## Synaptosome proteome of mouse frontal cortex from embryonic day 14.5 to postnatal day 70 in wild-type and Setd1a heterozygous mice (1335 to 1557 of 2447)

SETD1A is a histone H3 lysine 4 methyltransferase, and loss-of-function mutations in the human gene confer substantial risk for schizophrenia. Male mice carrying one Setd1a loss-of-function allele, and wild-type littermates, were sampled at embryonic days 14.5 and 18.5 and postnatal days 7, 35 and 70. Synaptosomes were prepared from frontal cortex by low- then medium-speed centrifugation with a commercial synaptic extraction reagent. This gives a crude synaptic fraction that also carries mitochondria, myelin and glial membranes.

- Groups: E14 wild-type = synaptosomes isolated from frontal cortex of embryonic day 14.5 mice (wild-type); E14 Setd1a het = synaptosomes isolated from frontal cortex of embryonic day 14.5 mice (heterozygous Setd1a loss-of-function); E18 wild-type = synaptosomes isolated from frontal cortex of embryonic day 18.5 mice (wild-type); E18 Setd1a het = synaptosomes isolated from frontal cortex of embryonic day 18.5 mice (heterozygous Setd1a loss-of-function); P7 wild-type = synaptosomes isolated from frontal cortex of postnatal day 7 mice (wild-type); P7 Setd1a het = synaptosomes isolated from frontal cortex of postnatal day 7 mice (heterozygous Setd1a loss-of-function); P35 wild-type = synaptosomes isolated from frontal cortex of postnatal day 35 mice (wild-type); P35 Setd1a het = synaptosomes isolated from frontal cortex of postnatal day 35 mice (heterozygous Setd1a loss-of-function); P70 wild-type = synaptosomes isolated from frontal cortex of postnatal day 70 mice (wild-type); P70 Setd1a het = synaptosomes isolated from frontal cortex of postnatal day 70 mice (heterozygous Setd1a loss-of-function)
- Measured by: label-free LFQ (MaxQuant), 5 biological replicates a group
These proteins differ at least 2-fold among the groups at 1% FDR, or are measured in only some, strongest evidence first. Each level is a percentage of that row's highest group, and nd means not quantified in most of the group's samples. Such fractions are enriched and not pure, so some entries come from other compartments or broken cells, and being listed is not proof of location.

| gene name | accession | E14 wild-type | E14 Setd1a het | E18 wild-type | E18 Setd1a het | P7 wild-type | P7 Setd1a het | P35 wild-type | P35 Setd1a het | P70 wild-type | P70 Setd1a het |
| --- | --- | --- | --- | --- | --- | --- | --- | --- | --- | --- | --- |
| Plppr2 | Q8VCY8 | nd | nd | 34 | 26 | 79 | 58 | 100 | 83 | 70 | 72 |
| Pcp4 | P63054 | nd | nd | nd | 16 | 26 | 19 | 84 | 100 | 72 | 86 |
| Igf1r | Q60751 | 84 | 100 | 59 | 52 | 23 | 21 | nd | nd | nd | nd |
| Actr2 | P61161 | 47 | 43 | 48 | 53 | 72 | 87 | 89 | 89 | 95 | 100 |
| Aldh1a1 | P24549 | nd | nd | 17 | 24 | 17 | 27 | 91 | 79 | 100 | 97 |
| Pip4k2b | Q80XI4 | 30 | 22 | 48 | 53 | 95 | 100 | 83 | 70 | 82 | 100 |
| Apmap | Q9D7N9 | 49 | 47 | 43 | 39 | 46 | 45 | 87 | 97 | 95 | 100 |
| Map1lc3b | Q9CQV6 | 40 | 100 | 75 | 86 | 49 | 41 | 16 | 21 | 26 | 39 |
| Ywhag | P61982 | 30 | 30 | 50 | 57 | 100 | 94 | 74 | 69 | 71 | 75 |
| Agpat3 | Q9D517 | 31 | 28 | 41 | 40 | 60 | 53 | 85 | 100 | 90 | 82 |
| Thrap3 | Q569Z6 | 81 | 61 | 42 | 100 | 24 | 24 | 17 | 28 | 25 | 16 |
| Hnrnpa2b1 | O88569 | 68 | 81 | 100 | 96 | 41 | 30 | 27 | 34 | 16 | 20 |
| Rftn1 | Q6A0D4 | 68 | 98 | 100 | 97 | 27 | 34 | nd | 14 | nd | nd |
| Tom1 | O88746 | 30 | 30 | 34 | 39 | 68 | 55 | 84 | 90 | 77 | 100 |
| Podxl2 | Q8CAE9 | 74 | 64 | 100 | 88 | 69 | 68 | 19 | 24 | nd | 29 |
| Pcdh10 | Q925I8 | 33 | 32 | 99 | 100 | 96 | 88 | 56 | 48 | 40 | 37 |
| Adcy5 | P84309 | nd | nd | 14 | 24 | 18 | 17 | 68 | 86 | 100 | 94 |
| Slc4a4 | E9Q8N8 | nd | nd | nd | nd | 23 | 28 | 78 | 61 | 94 | 100 |
| Ap3m1 | Q9JKC8 | 84 | 91 | 95 | 83 | 100 | 85 | 59 | 40 | 31 | 29 |
| Ndufa13 | Q9ERS2 | 29 | 37 | 36 | 25 | 30 | 36 | 75 | 86 | 99 | 100 |
| Uchl1 | Q9R0P9 | 40 | 27 | 52 | 75 | 87 | 98 | 68 | 70 | 89 | 100 |
| Eif5b | Q05D44 | 84 | 100 | 55 | 69 | 55 | 57 | 25 | nd | nd | 23 |
| Dars1 | Q922B2 | 100 | 85 | 93 | 84 | 78 | 77 | 53 | 49 | 53 | 47 |
| Vps52 | Q8C754 | 17 | nd | 36 | 41 | 59 | 81 | 80 | 94 | 100 | 98 |
| Isyna1 | Q9JHU9 | 87 | 56 | 61 | 96 | 100 | 80 | 27 | 29 | 31 | 23 |
| Txndc5 | Q91W90 | 85 | 100 | 77 | 69 | 62 | 67 | 36 | 36 | 32 | 40 |
| Mtarc2 | Q922Q1 | 50 | 53 | 43 | 32 | 31 | 34 | 72 | 80 | 86 | 100 |
| Prrc2a | Q7TSC1 | 96 | 100 | 63 | 68 | 37 | 47 | 31 | 30 | 30 | 29 |
| Lzic | Q8K3C3 | 26 | 50 | 59 | 100 | 51 | 83 | 20 | 23 | 20 | 21 |
| Ina | P46660 | 83 | 92 | 83 | 65 | 21 | 24 | 70 | 72 | 100 | 95 |
| Xpo1 | Q6P5F9 | 100 | 82 | 80 | 94 | 64 | 58 | 37 | 36 | 42 | 47 |
| Cpe | Q00493 | 34 | 40 | 61 | 72 | 91 | 91 | 97 | 90 | 97 | 100 |
| Adgrl3 | Q80TS3 | 27 | 28 | 88 | 67 | 77 | 82 | 100 | 91 | 83 | 78 |
| Stau1 | Q9Z108 | 100 | 87 | 57 | 61 | 24 | 29 | 33 | 32 | 32 | 40 |
| Vat1 | Q62465 | 69 | 61 | 66 | 72 | 96 | 100 | 45 | 45 | 41 | 41 |
| Itfg1 | Q99KW9 | 34 | 31 | 88 | 80 | 100 | 81 | 42 | 57 | 57 | 49 |
| Map1s | Q8C052 | 87 | 95 | 95 | 100 | 95 | 99 | 46 | 46 | 48 | 40 |
| Reep5 | Q60870 | 24 | 17 | 48 | 30 | 67 | 83 | 55 | 80 | 66 | 100 |
| C1qc | Q02105 | 29 | 30 | 24 | 26 | nd | nd | 66 | 51 | 95 | 100 |
| Eif5 | P59325 | 100 | 86 | 80 | 82 | 80 | 87 | 37 | 43 | 35 | 34 |
| Lrrc40 | Q9CRC8 | 79 | 65 | 100 | 63 | 64 | 43 | nd | nd | 23 | 18 |
| Crat | P47934 | 25 | 28 | 44 | 38 | 33 | 31 | 71 | 83 | 100 | 99 |
| Plcg1 | Q62077 | 99 | 100 | 84 | 90 | 85 | 70 | 36 | 34 | 33 | 40 |
| Agap3 | Q8VHH5 | 31 | 26 | 45 | 47 | 100 | 83 | 50 | 54 | 65 | 63 |
| Ube2i | P63280 | 100 | 92 | 90 | 93 | 42 | 37 | 24 | 34 | 32 | 30 |
| Pcca | Q91ZA3 | 57 | 65 | 46 | 32 | 40 | 40 | 91 | 87 | 99 | 100 |
| Tsg101 | Q61187 | 91 | 100 | 94 | 87 | 64 | 60 | 52 | 43 | 43 | 40 |
| Rab12 | P35283 | 43 | 40 | 69 | 62 | 95 | 100 | 85 | 91 | 97 | 92 |
| Cyc1 | Q9D0M3 | 51 | 38 | 39 | 36 | 36 | 41 | 89 | 100 | 93 | 92 |
| Nwd2 | Q6P5U7 | nd | nd | 26 | 26 | 100 | 86 | 78 | 83 | 74 | 71 |
| Trim9 | Q8C7M3 | nd | nd | nd | nd | nd | 24 | 100 | 95 | 90 | 86 |
| Uqcrc1 | Q9CZ13 | 44 | 44 | 49 | 39 | 43 | 43 | 93 | 93 | 100 | 100 |
| Copg2 | Q9QXK3 | 100 | 82 | 75 | 78 | 36 | 38 | nd | 26 | 27 | 22 |
| Vcp | Q01853 | 99 | 95 | 84 | 100 | 91 | 83 | 48 | 45 | 47 | 52 |
| Usp47 | Q8BY87 | 100 | 72 | 70 | 78 | 62 | 68 | 40 | 53 | 42 | 22 |
| Glg1 | Q61543 | 93 | 100 | 79 | 61 | 53 | 54 | 33 | 33 | 32 | 37 |
| Rcn1 | Q05186 | 99 | 100 | 35 | 61 | 34 | 43 | 20 | 21 | 24 | 18 |
| Homer2 | Q9QWW1 | nd | 18 | 26 | 25 | 39 | 37 | 66 | 100 | 77 | 85 |
| Far1 | Q922J9 | 90 | 100 | 83 | 65 | 77 | 96 | nd | 24 | nd | 19 |
| Gdap1 | O88741 | 34 | 34 | 61 | 54 | 64 | 71 | 100 | 86 | 89 | 99 |
| Arf3/Arf1 | P61205 | 21 | 20 | 36 | 34 | 100 | 72 | 31 | 18 | 25 | 31 |
| Psmc5 | P62196 | 100 | 100 | 92 | 88 | 70 | 64 | 43 | 40 | 39 | 38 |
| Prmt5 | Q8CIG8 | 100 | 93 | 70 | 71 | 65 | 59 | 40 | 44 | 45 | 35 |
| Ube2k | P61087 | 78 | 86 | 80 | 100 | 75 | 80 | 44 | 43 | 39 | 39 |
| Cdh4 | P39038 | 42 | 55 | 100 | 69 | 22 | 25 | nd | nd | nd | nd |
| Cpd | O89001 | 33 | 35 | 55 | 48 | 100 | 96 | 29 | 29 | 33 | 38 |
| Tubgcp2 | Q921G8 | 100 | 73 | 38 | 32 | 17 | nd | nd | 29 | nd | 17 |
| Gsk3a | Q2NL51 | 44 | 40 | 68 | 60 | 98 | 100 | 83 | 78 | 77 | 71 |
| Rgs6 | Q9Z2H2 | nd | nd | nd | nd | 31 | 28 | 78 | 83 | 100 | 96 |
| Doc2a | Q7TNF0 | nd | nd | 34 | 31 | 87 | 100 | 70 | 75 | 67 | 70 |
| Sec63 | Q8VHE0 | 78 | 100 | 35 | 32 | 22 | 30 | 21 | 21 | 21 | 26 |
| Hsd17b10 | O08756 | 88 | 100 | 80 | 57 | 45 | 39 | 50 | 45 | 47 | 51 |
| Zcchc3 | Q8BPK2 | 99 | 100 | 16 | 13 | nd | nd | nd | nd | nd | nd |
| Celsr2 | Q9R0M0 | 100 | 97 | 37 | 29 | 38 | 41 | 34 | 33 | 25 | 27 |
| Mrpl37 | Q921S7 | 84 | 100 | 58 | 56 | 39 | 36 | 38 | 39 | 28 | 30 |
| Slc16a1 | P53986 | 81 | 100 | 28 | 29 | 34 | 29 | 45 | 38 | 52 | 47 |
| Raver1 | Q9CW46 | 83 | 100 | 43 | 48 | nd | 10 | nd | nd | nd | nd |
| Lrrc73 | B2RWC4 | nd | nd | nd | 20 | nd | 42 | 89 | 54 | 90 | 100 |
| Crabp2 | P22935 | 100 | 58 | 16 | 12 | nd | nd | nd | nd | nd | nd |
| Rpl32 | P62911 | 38 | 100 | 24 | 43 | 13 | 27 | 18 | 18 | 20 | 16 |
| Lmtk3 | Q5XJV6 | 37 | 33 | 100 | 93 | 75 | 83 | 39 | 38 | 33 | 30 |
| Fscn1 | Q61553 | 66 | 57 | 66 | 69 | 100 | 96 | 48 | 46 | 40 | 42 |
| Mark3 | Q03141 | 36 | 31 | 54 | 47 | 92 | 100 | 66 | 65 | 52 | 49 |
| Dync1i2 | O88487 | 100 | 87 | 87 | 84 | 77 | 80 | 45 | 43 | 43 | 43 |
| Dhfr | P00375 | 100 | 85 | 31 | 28 | nd | 14 | nd | nd | nd | nd |
| Kif1a | P33173 | 43 | 38 | 57 | 62 | 99 | 100 | 66 | 72 | 64 | 65 |
| Adprh | P54923 | 69 | 49 | 73 | 85 | 76 | 100 | 27 | 32 | 28 | 35 |
| Ndufa2 | Q9CQ75 | 38 | 45 | 44 | 38 | 36 | 40 | 88 | 99 | 92 | 100 |
| Cox5a | P12787 | 17 | 22 | 21 | 20 | 30 | 33 | 82 | 74 | 90 | 100 |
| Ganab | Q8BHN3 | 100 | 100 | 74 | 73 | 45 | 48 | 47 | 45 | 49 | 47 |
| Syt3 | O35681 | nd | nd | 25 | 27 | 32 | 37 | 99 | 100 | 91 | 81 |
| Srm | Q64674 | 50 | 45 | 68 | 85 | 100 | 87 | 37 | 45 | 43 | 33 |
| Ahcy | P50247 | 100 | 84 | 71 | 68 | 37 | 37 | 42 | 45 | 52 | 44 |
| Aars1 | Q8BGQ7 | 67 | 53 | 59 | 74 | 100 | 99 | 48 | 43 | 41 | 49 |
| Mrpl20 | Q9CQL4 | 59 | 100 | 55 | 57 | 48 | 36 | 34 | 31 | 27 | 26 |
| Lman2l | P59481 | 85 | 100 | 92 | 75 | 43 | 39 | 35 | 28 | 28 | 30 |
| Vdac3 | Q60931 | 47 | 46 | 60 | 42 | 58 | 55 | 100 | 98 | 92 | 93 |
| Mtnd1 | P03888 | 33 | 15 | 18 | 24 | nd | nd | 47 | 41 | 59 | 100 |
| Kng1 | O08677 | 46 | 54 | 46 | 100 | 17 | 21 | nd | nd | 34 | nd |
| Arhgap44 | Q5SSM3 | nd | nd | nd | nd | 25 | 27 | 56 | 91 | 94 | 100 |
| Arhgap35 | Q91YM2 | 51 | 50 | 91 | 77 | 93 | 100 | 47 | 51 | 37 | 41 |
| Srp72 | F8VQC1 | 100 | 83 | 67 | 65 | 41 | 39 | 29 | 35 | 28 | 27 |
| Mob1b/Mob1a | Q8BPB0 | 80 | 100 | 47 | 43 | 27 | 35 | 27 | nd | 22 | 23 |
| Mrps35 | Q8BJZ4 | 78 | 100 | 75 | 50 | 47 | 47 | 31 | 32 | 34 | 34 |
| Prom1 | O54990 | 62 | 100 | 16 | 15 | nd | nd | nd | nd | nd | nd |
| Plcxd3 | Q8BLJ3 | 28 | 33 | 36 | 41 | 57 | 56 | 83 | 96 | 100 | 95 |
| Eif3k | Q9DBZ5 | 99 | 100 | 60 | 84 | 32 | 37 | 18 | 18 | 26 | 31 |
| Actn4 | P57780 | 37 | 40 | 43 | 43 | 59 | 58 | 100 | 80 | 82 | 65 |
| Necab1 | Q8BG18 | nd | nd | nd | nd | 87 | 100 | 19 | 18 | 19 | 18 |
| Eif1/Eif1b | P48024 | 100 | 88 | 73 | 80 | 71 | 51 | 42 | 39 | 34 | 35 |
| Nectin1 | Q9JKF6 | 31 | 36 | 56 | 46 | 88 | 84 | 100 | 91 | 72 | 81 |
| Sec23a | Q01405 | 97 | 93 | 100 | 92 | 82 | 77 | 53 | 46 | 47 | 46 |
| Dpysl4 | O35098 | 41 | 34 | 45 | 49 | 89 | 93 | 98 | 100 | 76 | 81 |
| Ahcyl2 | Q68FL4 | nd | nd | nd | 29 | 36 | 34 | 87 | 87 | 100 | 99 |
| Skp1 | Q9WTX5 | 25 | 33 | 28 | 50 | 39 | 42 | 99 | 100 | 82 | 93 |
| Prxl2a | Q9CYH2 | 35 | 34 | 75 | 49 | 63 | 58 | 100 | 87 | 100 | 90 |
| Nsfl1c | Q9CZ44 | 89 | 80 | 74 | 100 | 70 | 66 | 43 | 44 | 51 | 50 |
| Ran | P62827 | 100 | 81 | 71 | 72 | 49 | 43 | 39 | 37 | 37 | 39 |
| Hdgf | P51859 | 53 | 46 | 58 | 100 | 23 | 21 | 32 | 33 | 39 | 28 |
| Rab4a | P56371 | 28 | 30 | 36 | 37 | 87 | 100 | 61 | 50 | 48 | 51 |
| Gdap1l1 | Q8VE33 | 34 | 35 | 65 | 67 | 70 | 77 | 81 | 100 | 83 | 88 |
| Appl1 | Q8K3H0 | 47 | 39 | 68 | 75 | 84 | 100 | 80 | 80 | 86 | 84 |
| Atp5mk | Q78IK2 | 35 | 57 | 50 | 34 | 47 | 48 | 100 | 96 | 99 | 96 |
| Stau2 | Q8CJ67 | 67 | 55 | 83 | 100 | 73 | 82 | 25 | nd | nd | 32 |
| Ncapg | E9PWG6 | 78 | 100 | 17 | 14 | nd | nd | nd | nd | nd | nd |
| Arpc4 | P59999 | 47 | 48 | 66 | 59 | 89 | 91 | 95 | 100 | 96 | 97 |
| Fxyd6 | Q9D164 | 33 | 34 | 63 | 74 | 94 | 91 | 100 | 94 | 75 | 75 |
| Trp53i11 | Q4QQM4 | 67 | 100 | 88 | 70 | 36 | 44 | 30 | 31 | 38 | 35 |
| Chid1 | Q922Q9 | 37 | 32 | 41 | 39 | 57 | 44 | 100 | 91 | 100 | 95 |
| Cdc42ep4 | Q9JM96 | 81 | 100 | 93 | 92 | 44 | 48 | 39 | 38 | 32 | 36 |
| Mrpl41 | Q9CQN7 | 85 | 100 | 75 | 51 | 38 | 43 | 32 | 33 | 30 | 30 |
| Afg3l2 | Q8JZQ2 | 36 | 41 | 46 | 45 | 42 | 44 | 72 | 90 | 93 | 100 |
| Brinp2 | Q6DFY8 | 26 | nd | 50 | nd | nd | 38 | 100 | 85 | 80 | 80 |
| Acsf2 | Q8VCW8 | 88 | 100 | 45 | 33 | 51 | 39 | 90 | 85 | 82 | 82 |
| Pdcd4 | Q61823 | 100 | 97 | 34 | 37 | 20 | nd | nd | nd | nd | nd |
| Psmd13 | Q9WVJ2 | 100 | 74 | 77 | 90 | 71 | 73 | 43 | 45 | 46 | 44 |
| Gprin1 | Q3UNH4 | 36 | 38 | 81 | 71 | 88 | 100 | 78 | 72 | 61 | 66 |
| Inpp5a | Q7TNC9 | nd | nd | nd | nd | 41 | 29 | 78 | 100 | 82 | 70 |
| Tmem165 | P52875 | 100 | 81 | 51 | 21 | 22 | 22 | nd | nd | nd | nd |
| Unk | Q8BL48 | 64 | 100 | 40 | 60 | 26 | 37 | nd | nd | nd | 15 |
| Me2 | Q99KE1 | 84 | 100 | 57 | 43 | 29 | 27 | 59 | 67 | 66 | 59 |
| Actr1a | P61164 | 79 | 74 | 95 | 94 | 100 | 90 | 52 | 47 | 46 | 47 |
| Nlgn2 | Q69ZK9 | 39 | 47 | 64 | 60 | 68 | 62 | 92 | 100 | 100 | 90 |
| Pck2 | Q8BH04 | 57 | 67 | 63 | 48 | 37 | 33 | 93 | 81 | 90 | 100 |
| Ankfy1 | Q810B6 | 81 | 78 | 100 | 86 | 90 | 86 | 34 | 38 | 41 | 35 |
| Atp5f1b | P56480 | 49 | 50 | 52 | 39 | 46 | 40 | 100 | 88 | 91 | 94 |
| Sh3glb1 | Q9JK48 | 36 | 34 | 48 | 75 | 100 | 96 | 59 | 49 | 55 | 39 |
| Larp4b | Q6A0A2 | 100 | 74 | 53 | 55 | 38 | 40 | 31 | nd | 23 | nd |
| Apip | Q9WVQ5 | 63 | 41 | 85 | 100 | 29 | 25 | 23 | 20 | 20 | 23 |
| Acbd3 | Q8BMP6 | 79 | 78 | 100 | 99 | 64 | 60 | 46 | 44 | 31 | 44 |
| Rida | P52760 | 30 | 21 | nd | nd | nd | nd | 70 | 58 | 95 | 100 |
| Sec23b | Q9D662 | 100 | 93 | 25 | 25 | 18 | 18 | nd | nd | nd | nd |
| Mtch2 | Q791V5 | 62 | nd | 56 | 43 | 37 | 38 | 84 | 81 | 87 | 100 |
| Pcnp | Q6P8I4 | 100 | 86 | 55 | 59 | nd | nd | nd | 23 | 24 | 22 |
| Hnrnpdl | Q9Z130 | 85 | 93 | 97 | 100 | 42 | 44 | 35 | 38 | 28 | 31 |
| Fam117b | Q3U3E2 | 59 | 47 | 100 | 85 | 72 | 72 | 30 | 25 | 34 | 32 |
| Psmd6 | Q99JI4 | 92 | 92 | 81 | 100 | 84 | 78 | 51 | 54 | 48 | 41 |
| Prpf8 | Q99PV0 | 90 | 100 | 40 | 59 | 22 | 21 | 17 | nd | nd | nd |
| Cyb5b | Q9CQX2 | 37 | 45 | 42 | 43 | 40 | 46 | 80 | 83 | 88 | 100 |
| Cacna1b | O55017 | nd | nd | 16 | 22 | 40 | 41 | 74 | 89 | 90 | 100 |
| Mpst | Q99J99 | 80 | 74 | 100 | 79 | 67 | 62 | 54 | 53 | 39 | 38 |
| Gas1 | Q01721 | 80 | 100 | 11 | 12 | nd | nd | nd | nd | nd | nd |
| Sms | P97355 | 52 | 53 | 46 | 73 | 100 | 71 | 33 | 26 | 29 | 28 |
| Cacna1e | Q61290 | nd | nd | 40 | 39 | 46 | 47 | 100 | 97 | 85 | 81 |
| Camsap3 | Q80VC9 | 24 | 21 | 47 | 54 | 77 | 100 | 46 | 36 | 46 | 49 |
| Psmb7 | P70195 | 83 | 62 | 100 | 93 | 69 | 72 | 35 | 24 | 26 | 21 |
| Acadl | P51174 | 40 | 42 | 45 | 33 | 41 | 44 | 87 | 98 | 100 | 97 |
| Etfa | Q99LC5 | 100 | 95 | 74 | 57 | 39 | 36 | 54 | 49 | 63 | 58 |
| Kif3b | Q61771 | 30 | 33 | 82 | 58 | 91 | 100 | 48 | 31 | 31 | 32 |
| Ubxn1 | Q922Y1 | 100 | 99 | 76 | 98 | 52 | 53 | 26 | 27 | 27 | 35 |
| Matr3 | Q8K310 | 64 | 59 | 89 | 100 | 63 | 53 | 36 | 37 | 21 | 19 |
| Gcsh | Q91WK5 | 21 | nd | 25 | 21 | nd | 26 | 82 | 100 | 88 | 80 |
| Wdr37 | Q8CBE3 | 52 | 41 | 59 | 61 | 100 | 82 | 95 | 86 | 94 | 96 |
| Tbcd | Q8BYA0 | 95 | 78 | 96 | 100 | 88 | 88 | 27 | 32 | 26 | 28 |
| Hsp90b1 | P08113 | 100 | 98 | 83 | 79 | 55 | 58 | 47 | 45 | 51 | 46 |
| Ppp1r7 | Q3UM45 | 43 | 40 | 40 | 48 | 54 | 49 | 77 | 82 | 87 | 100 |
| Setd7 | Q8VHL1 | nd | 25 | nd | nd | nd | nd | 100 | 92 | 87 | 87 |
| Mlc1 | Q8VHK5 | nd | nd | nd | nd | nd | 30 | 100 | 79 | 74 | 82 |
| Ccny | Q8BGU5 | 35 | 56 | 51 | 21 | 27 | 27 | 61 | 96 | 92 | 100 |
| Aqp4 | P55088 | nd | nd | nd | nd | 25 | 21 | 72 | 48 | 100 | 84 |
| Rps15 | P62843 | 100 | 66 | 57 | 81 | 27 | 22 | 9 | 13 | 22 | 24 |
| Lmnb1 | P14733 | 51 | 99 | 100 | 68 | 32 | 20 | 9 | 8 | 10 | 7 |
| Prdx2 | Q61171 | 81 | 88 | 100 | 100 | 70 | 64 | 48 | 44 | 49 | 47 |
| Pfn1 | P62962 | 100 | 89 | 93 | 95 | 83 | 62 | 55 | 45 | 44 | 35 |
| Strap | Q9Z1Z2 | 86 | 100 | 57 | 71 | 67 | 73 | 45 | 46 | 46 | 49 |
| Vps13c | Q8BX70 | 31 | 39 | 37 | nd | 29 | 33 | 66 | 71 | 68 | 100 |
| Fyn | P39688 | 37 | 44 | 100 | 94 | 93 | 100 | 41 | 41 | 34 | 33 |
| Vps26a | P40336 | 55 | 57 | 42 | 47 | 51 | 46 | 100 | 96 | 99 | 99 |
| Tm9sf4 | Q8BH24 | 80 | 98 | 100 | 73 | 86 | 81 | 31 | 32 | 26 | 28 |
| Maoa | Q64133 | 41 | 47 | 49 | 42 | 64 | 61 | 94 | 100 | 80 | 87 |
| Psmb3 | Q9R1P1 | 74 | 77 | 92 | 100 | 65 | 54 | 42 | 38 | 44 | 41 |
| Snap29 | Q9ERB0 | 74 | 68 | 100 | 97 | 98 | 92 | 49 | 75 | 42 | 36 |
| Hadhb | Q99JY0 | 79 | 100 | 61 | 48 | 36 | 34 | 68 | 81 | 71 | 69 |
| Apc | Q61315 | 32 | 34 | 44 | 55 | 73 | 100 | 48 | 48 | 43 | 37 |
| Eif3j1/Eif3j2 | Q3UGC7 | 99 | 100 | 65 | 98 | 55 | 64 | 28 | 32 | 36 | 34 |
| Rdh14 | Q9ERI6 | 40 | 36 | 47 | 48 | 50 | 41 | 95 | 100 | 80 | 72 |
| Tpp1 | O89023 | 45 | 47 | 27 | 21 | nd | nd | nd | nd | 100 | 80 |
| Golga5 | Q9QYE6 | 100 | 87 | 71 | 45 | 36 | 35 | 29 | 24 | nd | 31 |
| Hibch | Q8QZS1 | 39 | 34 | 32 | 34 | 29 | 29 | 60 | 63 | 76 | 100 |
| Rab10 | P61027 | 43 | 42 | 57 | 60 | 81 | 79 | 97 | 86 | 100 | 93 |
| Cers1 | P27545 | 31 | 29 | 53 | 48 | 100 | 95 | 84 | 68 | 60 | 61 |
| Micos13 | Q8R404 | 25 | 30 | 31 | 23 | 45 | 36 | 69 | 46 | 82 | 100 |
| Lamtor1 | Q9CQ22 | 75 | 100 | 97 | 75 | 52 | 49 | 47 | 39 | 50 | 48 |
| Spock2 | Q9ER58 | 27 | nd | 54 | 53 | 90 | 100 | 75 | 66 | 58 | 55 |
| Abhd17c | Q8VCV1 | 35 | 34 | 100 | 80 | 67 | 80 | nd | 25 | nd | 30 |
| Sephs1 | Q8BH69 | 70 | 100 | 97 | 83 | 36 | 34 | 31 | 27 | 21 | 23 |
| Kif21b | Q9QXL1 | 43 | 42 | 51 | 49 | 97 | 100 | nd | nd | nd | nd |
| Ybx2 | Q9Z2C8 | 100 | 36 | 21 | 17 | nd | nd | nd | nd | nd | nd |
| Timm17b | Q9Z0V7 | 90 | 100 | 79 | 45 | 32 | 28 | nd | 22 | nd | nd |
| Huwe1 | Q7TMY8 | 99 | 96 | 86 | 100 | 76 | 76 | 45 | 44 | 51 | 44 |
| Dynlt3 | P56387 | nd | nd | nd | nd | 35 | 29 | 90 | 70 | 100 | 78 |
| Dap3 | Q9ER88 | 77 | 100 | 71 | 58 | 34 | 44 | 38 | 41 | 33 | 34 |
| Epm2aip1 | Q8VEH5 | 44 | 33 | 85 | 100 | 94 | 68 | 35 | 34 | 30 | 44 |
| Plxna1 | P70206 | 40 | 39 | 57 | 59 | 100 | 98 | 51 | 54 | 44 | 40 |
| Svop | Q8BFT9 | 29 | nd | 61 | 51 | 57 | 61 | 80 | 86 | 98 | 100 |
| Adcy2 | Q80TL1 | nd | nd | nd | 22 | 45 | 44 | 89 | 69 | 100 | 91 |
| Chn1 | Q91V57 | 38 | 41 | 49 | 47 | 100 | 77 | 36 | 26 | 26 | 24 |
| Mical3 | Q8CJ19 | nd | 28 | 57 | 66 | 67 | 97 | 92 | 100 | 84 | 85 |
| Vps50 | Q8CI71 | 28 | 33 | 40 | 37 | 100 | 74 | 68 | 66 | 70 | 80 |
| H2az2/H2az1 | Q3THW5 | 40 | 27 | 100 | 27 | 6 | 8 | 8 | 8 | nd | nd |
| Sod1 | P08228 | 47 | 41 | 43 | 63 | 54 | 60 | 73 | 82 | 100 | 83 |
| Myo6 | Q64331 | 32 | 41 | 48 | 51 | 65 | 72 | 96 | 81 | 92 | 100 |
| Cntfr | O88507 | 92 | 100 | 86 | 75 | 44 | 36 | 76 | 59 | 62 | 65 |